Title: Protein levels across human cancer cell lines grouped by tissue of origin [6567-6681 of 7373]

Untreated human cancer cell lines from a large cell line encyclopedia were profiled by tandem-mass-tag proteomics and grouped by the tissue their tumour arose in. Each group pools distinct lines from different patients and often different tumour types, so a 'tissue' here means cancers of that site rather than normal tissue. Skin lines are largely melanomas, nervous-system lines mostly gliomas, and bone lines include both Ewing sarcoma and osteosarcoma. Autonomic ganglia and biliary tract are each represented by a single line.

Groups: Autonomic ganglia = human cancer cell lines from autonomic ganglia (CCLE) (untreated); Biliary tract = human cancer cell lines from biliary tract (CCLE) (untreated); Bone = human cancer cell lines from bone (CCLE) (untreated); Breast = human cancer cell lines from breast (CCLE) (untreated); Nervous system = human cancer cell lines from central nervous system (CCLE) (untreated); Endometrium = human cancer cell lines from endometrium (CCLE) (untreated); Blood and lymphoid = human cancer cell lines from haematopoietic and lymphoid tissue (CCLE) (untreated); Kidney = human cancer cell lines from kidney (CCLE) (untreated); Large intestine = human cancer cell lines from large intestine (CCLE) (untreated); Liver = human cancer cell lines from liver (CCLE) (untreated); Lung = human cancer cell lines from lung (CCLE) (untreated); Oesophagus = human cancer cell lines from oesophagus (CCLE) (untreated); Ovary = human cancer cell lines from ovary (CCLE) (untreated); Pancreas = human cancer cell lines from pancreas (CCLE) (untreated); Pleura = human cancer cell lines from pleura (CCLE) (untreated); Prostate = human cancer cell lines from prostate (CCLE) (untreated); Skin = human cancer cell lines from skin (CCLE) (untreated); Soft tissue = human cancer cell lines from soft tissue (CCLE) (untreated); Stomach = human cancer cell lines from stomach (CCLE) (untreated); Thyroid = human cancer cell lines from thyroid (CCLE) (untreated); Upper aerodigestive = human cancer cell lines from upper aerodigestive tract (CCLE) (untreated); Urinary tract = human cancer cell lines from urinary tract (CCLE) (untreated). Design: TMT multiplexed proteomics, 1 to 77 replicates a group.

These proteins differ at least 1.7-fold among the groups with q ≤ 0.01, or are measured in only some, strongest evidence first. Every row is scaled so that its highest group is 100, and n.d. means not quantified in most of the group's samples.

gene	protein_name	Autonomic ganglia	Biliary tract	Bone	Breast	Nervous system	Endometrium	Blood and lymphoid	Kidney	Large intestine	Liver	Lung	Oesophagus	Ovary	Pancreas	Pleura	Prostate	Skin	Soft tissue	Stomach	Thyroid	Upper aerodigestive	Urinary tract
ATG5	Autophagy protein 5	85	52	98	85	77	80	100	86	99	79	78	59	73	66	85	46	80	80	97	76	68	81
SLC25A44	Solute carrier family 25 member 44	n.d.	n.d.	51	77	n.d.	n.d.	n.d.	52	59	n.d.	76	64	74	72	100	n.d.	88	n.d.	65	n.d.	86	73
RBM27	RNA-binding protein 27	89	79	99	79	61	77	100	60	81	76	80	87	90	86	72	75	67	90	73	55	92	82
CUL5	Cullin-5	34	59	58	70	70	61	60	80	78	59	72	45	79	66	93	71	69	64	87	100	52	60
POLI	DNA polymerase iota	n.d.	n.d.	42	n.d.	42	36	45	n.d.	n.d.	n.d.	n.d.	n.d.	n.d.	n.d.	n.d.	89	n.d.	100	42	40	32	51
EME1	Structure-specific endonuclease subunit EME1	n.d.	n.d.	78	62	64	78	94	62	65	87	68	79	67	62	45	61	55	67	49	100	81	66
DNAH5	Dynein axonemal heavy chain 5	100	50	84	58	93	67	53	59	60	81	65	63	86	70	49	54	57	93	89	33	58	55
MRPL49	Large ribosomal subunit protein mL49	57	65	53	42	33	49	49	33	46	47	48	52	49	57	34	100	43	40	40	34	51	55
RIPK1	Receptor-interacting serine/threonine-protein kinase 1	70	47	59	87	77	50	82	89	84	61	73	52	66	64	62	67	100	70	84	80	49	83
COG1	Conserved oligomeric Golgi complex subunit 1	60	71	51	89	79	71	66	97	94	73	77	65	66	81	96	72	79	83	100	82	76	67
CDC40	Pre-mRNA-processing factor 17	60	86	100	66	60	97	66	60	72	68	68	84	57	66	58	65	62	86	63	55	78	77
RAB33B	Ras-related protein Rab-33B	88	68	98	73	75	100	45	74	54	75	67	58	82	67	48	66	52	79	78	52	73	56
GPHN	Gephyrin	88	38	100	59	57	64	87	43	94	53	71	68	53	63	67	93	70	98	71	91	65	40
POLD3	DNA polymerase delta subunit 3	54	96	85	67	54	58	100	63	64	61	74	99	82	69	66	67	58	68	72	62	68	95
HADH	Hydroxyacyl-coenzyme A dehydrogenase, mitochondrial	60	36	78	71	48	82	51	35	64	45	59	52	48	53	45	100	46	55	51	41	45	44
PEX3	Peroxisomal biogenesis factor 3	35	100	68	66	84	63	53	66	68	77	71	69	71	72	73	62	63	71	73	78	93	72
CCDC50	Coiled-coil domain-containing protein 50	55	33	44	51	52	39	100	73	50	65	45	51	47	47	71	53	87	36	59	61	58	79
HADHA	Trifunctional enzyme subunit alpha, mitochondrial	69	90	65	56	54	61	43	70	54	59	64	54	52	76	100	66	75	89	45	55	69	49
ANKRD12	Ankyrin repeat domain-containing protein 12	60	40	54	64	78	59	61	38	62	46	56	75	47	52	34	48	48	38	52	56	100	62
WWOX	WW domain-containing oxidoreductase	39	93	92	100	84	75	52	44	66	50	63	75	56	58	33	39	37	54	64	57	51	62
TXNRD3	Thioredoxin reductase 3	49	n.d.	79	67	n.d.	n.d.	n.d.	75	100	62	84	92	71	n.d.	n.d.	80	72	93	59	n.d.	53	64
CHTF8	Chromosome transmission fidelity protein 8 homolog	n.d.	n.d.	74	68	53	100	67	57	75	59	55	96	n.d.	75	47	n.d.	54	76	60	39	68	65
PANK4	4'-phosphopantetheine phosphatase	40	37	74	85	62	52	86	69	74	62	65	54	78	62	76	46	75	64	100	92	53	51
GNPTG	N-acetylglucosamine-1-phosphotransferase subunit gamma	85	86	50	64	69	62	53	65	56	57	62	64	60	66	51	100	88	60	49	53	68	61
NDE1	Nuclear distribution protein nudE homolog 1	71	53	55	76	68	64	100	61	63	63	63	67	55	66	36	51	84	76	70	64	67	80
COPG2	Coatomer subunit gamma-2	54	74	64	100	93	50	76	79	81	75	74	56	61	72	79	61	83	75	78	79	55	71
DDX19B	ATP-dependent RNA helicase DDX19B	78	52	58	63	55	60	72	80	63	60	61	52	53	51	100	45	64	70	55	58	46	45
CTPS2	CTP synthase 2	87	69	76	87	76	65	77	88	95	91	75	49	73	66	100	72	70	78	92	77	48	51
ANKZF1	tRNA endonuclease ANKZF1	76	84	57	74	71	75	100	92	81	90	72	70	70	67	76	69	81	57	81	73	67	64
RNGTT	mRNA-capping enzyme	98	72	78	71	70	87	100	74	76	82	79	69	79	58	66	64	77	86	77	77	51	65
XYLT2	Xylosyltransferase 2	n.d.	n.d.	57	88	92	68	42	71	65	71	64	74	61	69	100	n.d.	66	97	79	97	68	78
CEP131	Centrosomal protein of 131 kDa	100	53	100	64	64	73	52	44	53	57	55	61	63	57	44	75	57	54	43	54	45	55
GTPBP10	GTP-binding protein 10	67	100	67	53	55	55	46	55	68	66	60	58	55	64	55	72	62	64	53	68	66	54
PMPCA	Mitochondrial-processing peptidase subunit alpha	82	100	67	50	46	68	50	42	59	66	56	67	55	56	62	73	55	68	51	57	65	52
THRAP3	Thyroid hormone receptor-associated protein 3	81	62	87	69	60	86	84	57	68	68	74	100	75	67	57	89	64	65	68	55	86	81
RAF1	RAF proto-oncogene serine/threonine-protein kinase	59	73	60	82	66	62	95	74	58	63	64	57	67	55	75	59	69	75	66	100	47	74
VPS54	Vacuolar protein sorting-associated protein 54	n.d.	n.d.	41	n.d.	n.d.	n.d.	n.d.	67	n.d.	67	59	n.d.	55	n.d.	100	n.d.	62	55	60	n.d.	n.d.	n.d.
NME6	Nucleoside diphosphate kinase 6	41	100	37	52	57	52	49	51	53	71	55	51	51	58	51	52	47	44	56	43	55	47
FAM3A	Protein FAM3A	68	82	56	85	97	67	55	66	80	75	69	76	70	81	43	81	64	67	96	54	100	75
ROS1	Proto-oncogene tyrosine-protein kinase ROS	n.d.	n.d.	57	64	61	53	73	59	62	49	n.d.	52	52	56	100	52	56	44	58	38	38	n.d.
ARPC2	Actin-related protein 2/3 complex subunit 2	48	94	46	76	85	66	81	99	84	72	66	63	74	67	100	51	87	86	73	96	73	65
STARD9	StAR-related lipid transfer protein 9	79	100	46	54	55	62	38	75	56	66	57	58	62	65	51	50	58	77	60	65	60	50
LRSAM1	E3 ubiquitin-protein ligase LRSAM1	65	56	52	71	53	44	73	70	57	62	57	58	53	44	100	55	60	63	52	86	49	44
DDX4	Probable ATP-dependent RNA helicase DDX4	86	42	71	64	91	75	52	61	58	72	61	62	65	56	76	76	69	57	56	100	62	71
SNAPC3	snRNA-activating protein complex subunit 3	64	42	70	58	64	75	64	38	53	58	54	62	60	52	54	54	52	55	56	53	100	68
IMMT	MICOS complex subunit MIC60	64	100	66	59	68	72	53	57	66	73	68	70	76	70	77	66	71	73	61	50	65	61
MED28	Mediator of RNA polymerase II transcription subunit 28	90	97	100	65	61	96	95	56	73	66	79	94	83	79	57	82	64	75	72	46	71	83
MRPL45	Large ribosomal subunit protein mL45	91	81	79	69	73	96	57	70	84	88	87	100	72	88	75	95	77	84	73	76	91	84
COMMD8	COMM domain-containing protein 8	91	64	61	67	80	66	63	87	61	60	78	58	72	59	100	64	77	68	61	99	46	64
EVI5		n.d.	n.d.	75	60	82	65	44	72	66	73	70	61	68	73	99	74	75	90	71	100	62	78
CDC23	Cell division cycle protein 23 homolog	39	85	56	66	81	53	63	77	74	78	67	65	71	70	95	47	79	80	61	100	77	75
CLCN6	H(+)/Cl(-) exchange transporter 6	73	52	74	56	100	45	64	48	n.d.	79	59	51	62	69	n.d.	55	71	89	89	38	70	59
AURKB	Aurora kinase B	45	47	96	62	67	83	61	34	59	73	63	100	61	63	37	40	54	62	42	62	89	74
CCNT1	Cyclin-T1	100	75	81	57	56	73	66	67	68	57	75	95	77	67	62	82	69	71	67	44	90	79
EPB41L4B	Band 4.1-like protein 4B	n.d.	93	46	54	41	47	35	n.d.	89	n.d.	59	n.d.	64	n.d.	65	n.d.	45	45	100	71	n.d.	n.d.
WDR11	WD repeat-containing protein 11	46	100	48	62	75	49	51	69	63	62	64	62	61	64	84	58	71	58	63	77	70	58
PRPF8	Pre-mRNA-processing-splicing factor 8	42	96	68	71	93	83	61	72	77	84	83	86	82	78	88	61	69	87	88	92	100	84
MRPL53	Large ribosomal subunit protein mL53	100	66	88	43	35	50	48	37	47	56	55	65	57	54	33	71	47	42	40	37	55	41
SREBF1	Sterol regulatory element-binding protein 1	45	100	53	71	73	55	56	53	48	56	61	69	59	77	48	59	59	69	69	43	71	77
DBF4	Protein DBF4 homolog A	98	n.d.	n.d.	n.d.	59	n.d.	100	n.d.	n.d.	n.d.	n.d.	n.d.	n.d.	n.d.	70	56	n.d.	77	n.d.	34	n.d.	n.d.
NFKB2	Nuclear factor NF-kappa-B p100 subunit	69	49	39	56	50	56	69	97	52	55	60	44	66	47	100	61	54	47	65	48	61	64
DDX56	Probable ATP-dependent RNA helicase DDX56	56	100	40	50	58	55	43	54	55	63	54	68	62	50	64	47	68	54	60	45	72	43
RSAD1	Radical S-adenosyl methionine domain-containing protein 1, mitochondrial	88	100	67	49	53	87	56	53	59	77	63	57	65	69	86	87	65	79	52	54	49	52
SETDB2	Histone-lysine N-methyltransferase SETDB2	n.d.	49	n.d.	n.d.	56	100	n.d.	n.d.	83	96	n.d.	n.d.	n.d.	75	49	85	78	n.d.	79	82	81	85
NAPA	Alpha-soluble NSF attachment protein	52	86	88	83	98	65	64	85	59	78	68	60	63	64	59	79	79	63	62	100	62	74
KDM2B	Lysine-specific demethylase 2B	n.d.	n.d.	82	78	60	70	100	55	68	80	61	83	72	65	57	58	65	62	64	48	73	77
RNF123	E3 ubiquitin-protein ligase RNF123	41	47	44	64	71	47	70	57	63	51	55	55	55	54	67	47	69	61	58	100	35	45
RIOK3	Serine/threonine-protein kinase RIO3	40	n.d.	38	54	43	55	62	76	56	53	54	53	60	50	81	54	52	50	100	36	47	50
DERA	Deoxyribose-phosphate aldolase	62	96	68	69	63	49	79	100	82	80	60	67	67	67	64	45	69	52	72	81	58	57
MRPL22	Large ribosomal subunit protein uL22m	52	100	66	64	64	56	47	62	74	65	66	68	64	72	71	63	60	65	65	100	70	59
MED15	Mediator of RNA polymerase II transcription subunit 15	79	63	85	69	65	79	100	61	70	79	75	93	90	75	55	92	85	73	76	53	98	93
FMC1	Protein FMC1 homolog	n.d.	n.d.	n.d.	64	n.d.	n.d.	n.d.	47	84	82	84	80	67	64	n.d.	67	67	85	62	100	82	43
HCCS	Holocytochrome c-type synthase	77	37	82	61	75	93	59	43	65	71	77	79	65	67	94	84	66	50	73	63	100	76
ITM2C	Integral membrane protein 2C	100	55	98	51	74	87	37	44	64	58	59	55	97	71	71	70	99	96	69	57	50	69
HAUS2	HAUS augmin-like complex subunit 2	n.d.	n.d.	78	70	71	71	100	98	77	72	65	52	73	59	64	72	69	76	72	64	51	68
ALG13	UDP-N-acetylglucosamine transferase subunit ALG13	92	68	64	71	69	64	100	66	79	69	74	71	71	56	38	82	72	60	76	40	68	49
F2RL1	Proteinase-activated receptor 2	43	n.d.	n.d.	n.d.	n.d.	n.d.	n.d.	n.d.	n.d.	n.d.	n.d.	n.d.	74	n.d.	38	n.d.	n.d.	n.d.	n.d.	100	n.d.	n.d.
ENTPD2	Ectonucleoside triphosphate diphosphohydrolase 2	n.d.	100	n.d.	n.d.	n.d.	n.d.	n.d.	n.d.	67	n.d.	n.d.	n.d.	n.d.	n.d.	n.d.	n.d.	n.d.	n.d.	n.d.	36	n.d.	n.d.
ZNF622	Cytoplasmic 60S subunit biogenesis factor ZNF622	77	45	48	53	57	52	58	78	65	56	57	51	55	50	100	53	80	52	57	64	48	67
CDK8	Cyclin-dependent kinase 8	100	63	55	52	47	66	63	37	67	51	55	64	62	57	59	47	58	81	69	47	65	66
ZUP1	Zinc finger-containing ubiquitin peptidase 1	n.d.	n.d.	100	n.d.	63	77	n.d.	n.d.	n.d.	n.d.	n.d.	n.d.	n.d.	n.d.	41	n.d.	n.d.	73	n.d.	49	n.d.	n.d.
KCMF1	E3 ubiquitin-protein ligase KCMF1	75	54	66	62	56	59	100	76	68	58	66	67	63	61	73	54	71	63	66	60	49	72
CLIP4	CAP-Gly domain-containing linker protein 4	n.d.	59	65	65	85	50	54	93	79	78	85	80	70	100	57	73	75	68	83	68	68	67
GET3	ATPase GET3	100	71	89	94	91	86	76	96	65	56	77	60	72	70	80	84	78	81	52	96	58	58
SH2B2	SH2B adapter protein 2	n.d.	56	87	n.d.	n.d.	n.d.	n.d.	n.d.	n.d.	n.d.	n.d.	n.d.	n.d.	n.d.	n.d.	n.d.	n.d.	100	n.d.	37	n.d.	n.d.
ZNF106	Zinc finger protein 106	93	n.d.	71	73	64	80	84	56	71	79	67	100	83	75	66	59	95	79	67	46	95	79
OXNAD1	Oxidoreductase NAD-binding domain-containing protein 1	52	100	57	46	44	64	56	36	53	57	60	57	59	51	54	40	58	49	44	67	50	46
WEE1	Wee1-like protein kinase	n.d.	n.d.	53	72	56	58	100	59	68	65	56	85	76	57	47	70	58	58	73	46	49	69
DYNC2LI1	Cytoplasmic dynein 2 light intermediate chain 1	63	n.d.	67	n.d.	n.d.	n.d.	n.d.	66	42	35	n.d.	n.d.	47	n.d.	100	n.d.	52	51	n.d.	n.d.	n.d.	n.d.
FAM120B	Constitutive coactivator of peroxisome proliferator-activated receptor gamma	43	58	66	71	89	68	75	76	74	63	69	62	62	69	100	56	84	97	56	79	70	67
MAGED4	Melanoma-associated antigen D4	n.d.	n.d.	100	n.d.	n.d.	n.d.	n.d.	n.d.	n.d.	n.d.	n.d.	n.d.	n.d.	n.d.	43	n.d.	n.d.	n.d.	n.d.	n.d.	n.d.	n.d.
ARID5B	AT-rich interactive domain-containing protein 5B	83	56	89	56	100	71	48	56	88	n.d.	46	86	80	45	45	75	64	72	56	44	72	64
FAF1	FAS-associated factor 1	60	61	82	66	62	55	100	68	65	57	63	54	64	56	61	49	75	65	61	78	45	69
ZC3H18	Zinc finger CCCH-type containing 18	51	90	72	73	56	69	76	58	70	64	79	100	68	76	51	71	62	63	65	42	77	93
VPS11	Vacuolar protein sorting-associated protein 11 homolog	53	81	51	76	90	62	68	76	78	72	70	57	70	73	100	61	82	82	78	89	61	66
CD2BP2	CD2 antigen cytoplasmic tail-binding protein 2	48	64	65	70	64	71	100	53	75	59	70	78	71	64	57	55	66	60	65	38	70	79
SORBS3	Vinexin	65	47	77	47	60	64	42	99	58	64	50	65	85	54	62	42	38	100	52	62	44	55
CERT1	Ceramide transfer protein	59	52	60	72	70	83	86	81	75	72	66	54	54	64	100	55	91	67	68	92	57	71
TGIF2	Homeobox protein TGIF2	n.d.	n.d.	100	n.d.	53	78	79	39	n.d.	n.d.	n.d.	n.d.	n.d.	n.d.	36	n.d.	n.d.	96	n.d.	n.d.	n.d.	n.d.
POGZ	Pogo transposable element with ZNF domain	78	100	83	73	56	80	80	50	58	68	71	79	69	66	46	72	64	83	71	55	73	77
TIMM17B	Mitochondrial import inner membrane translocase subunit Tim17-B	95	66	92	69	69	76	76	57	75	100	73	59	71	71	45	43	56	70	57	67	69	65
RACGAP1	Rac GTPase-activating protein 1	62	37	79	60	74	72	57	52	59	55	65	83	58	64	39	44	54	54	68	55	100	89
SPOP	Speckle-type POZ protein	74	85	85	67	85	100	59	54	51	73	69	96	71	73	62	66	52	69	55	76	75	73
STARD3	StAR-related lipid transfer protein 3	44	n.d.	45	78	89	61	54	83	62	100	61	81	56	71	61	80	71	84	73	65	84	78
ARF5	ADP-ribosylation factor 5	44	47	62	83	83	72	72	100	87	58	62	69	62	64	51	72	58	59	65	55	63	50
BZW2	eIF5-mimic protein 1	58	100	55	69	57	46	84	60	74	66	58	59	56	59	64	54	82	79	75	64	47	50
RPS6KB2	Ribosomal protein S6 kinase beta-2	n.d.	n.d.	53	76	48	60	75	66	64	72	57	60	56	70	100	63	58	49	80	75	91	57
CCDC167	Coiled-coil domain-containing protein 167	n.d.	60	82	66	70	84	73	47	63	87	75	63	53	64	44	100	60	49	52	44	62	69
MTA2	Metastasis-associated protein MTA2	69	68	95	84	76	89	100	61	76	70	73	84	79	73	51	75	79	78	79	86	96	90
WASHC2A	WASH complex subunit 2A	71	45	52	63	60	61	86	88	78	60	61	60	57	61	100	76	69	52	77	55	51	67
FIZ1	Flt3-interacting zinc finger protein 1	70	53	98	69	57	63	100	53	62	81	70	82	68	58	42	74	63	63	78	40	61	65
GATC	Glutamyl-tRNA(Gln) amidotransferase subunit C, mitochondrial	83	73	100	62	47	73	73	42	58	70	65	71	66	62	40	74	54	55	47	34	78	61
WDSUB1	WD repeat, SAM and U-box domain-containing protein 1	59	71	82	66	63	61	85	90	81	71	77	61	50	71	64	64	87	100	71	69	47	57
VIPAS39	Spermatogenesis-defective protein 39 homolog	63	50	46	62	60	47	74	58	64	49	60	51	48	53	77	55	62	56	69	100	49	46
CABLES1	CDK5 and ABL1 enzyme substrate 1	n.d.	79	49	64	54	49	48	60	61	72	57	74	74	75	100	56	77	88	100	68	n.d.	53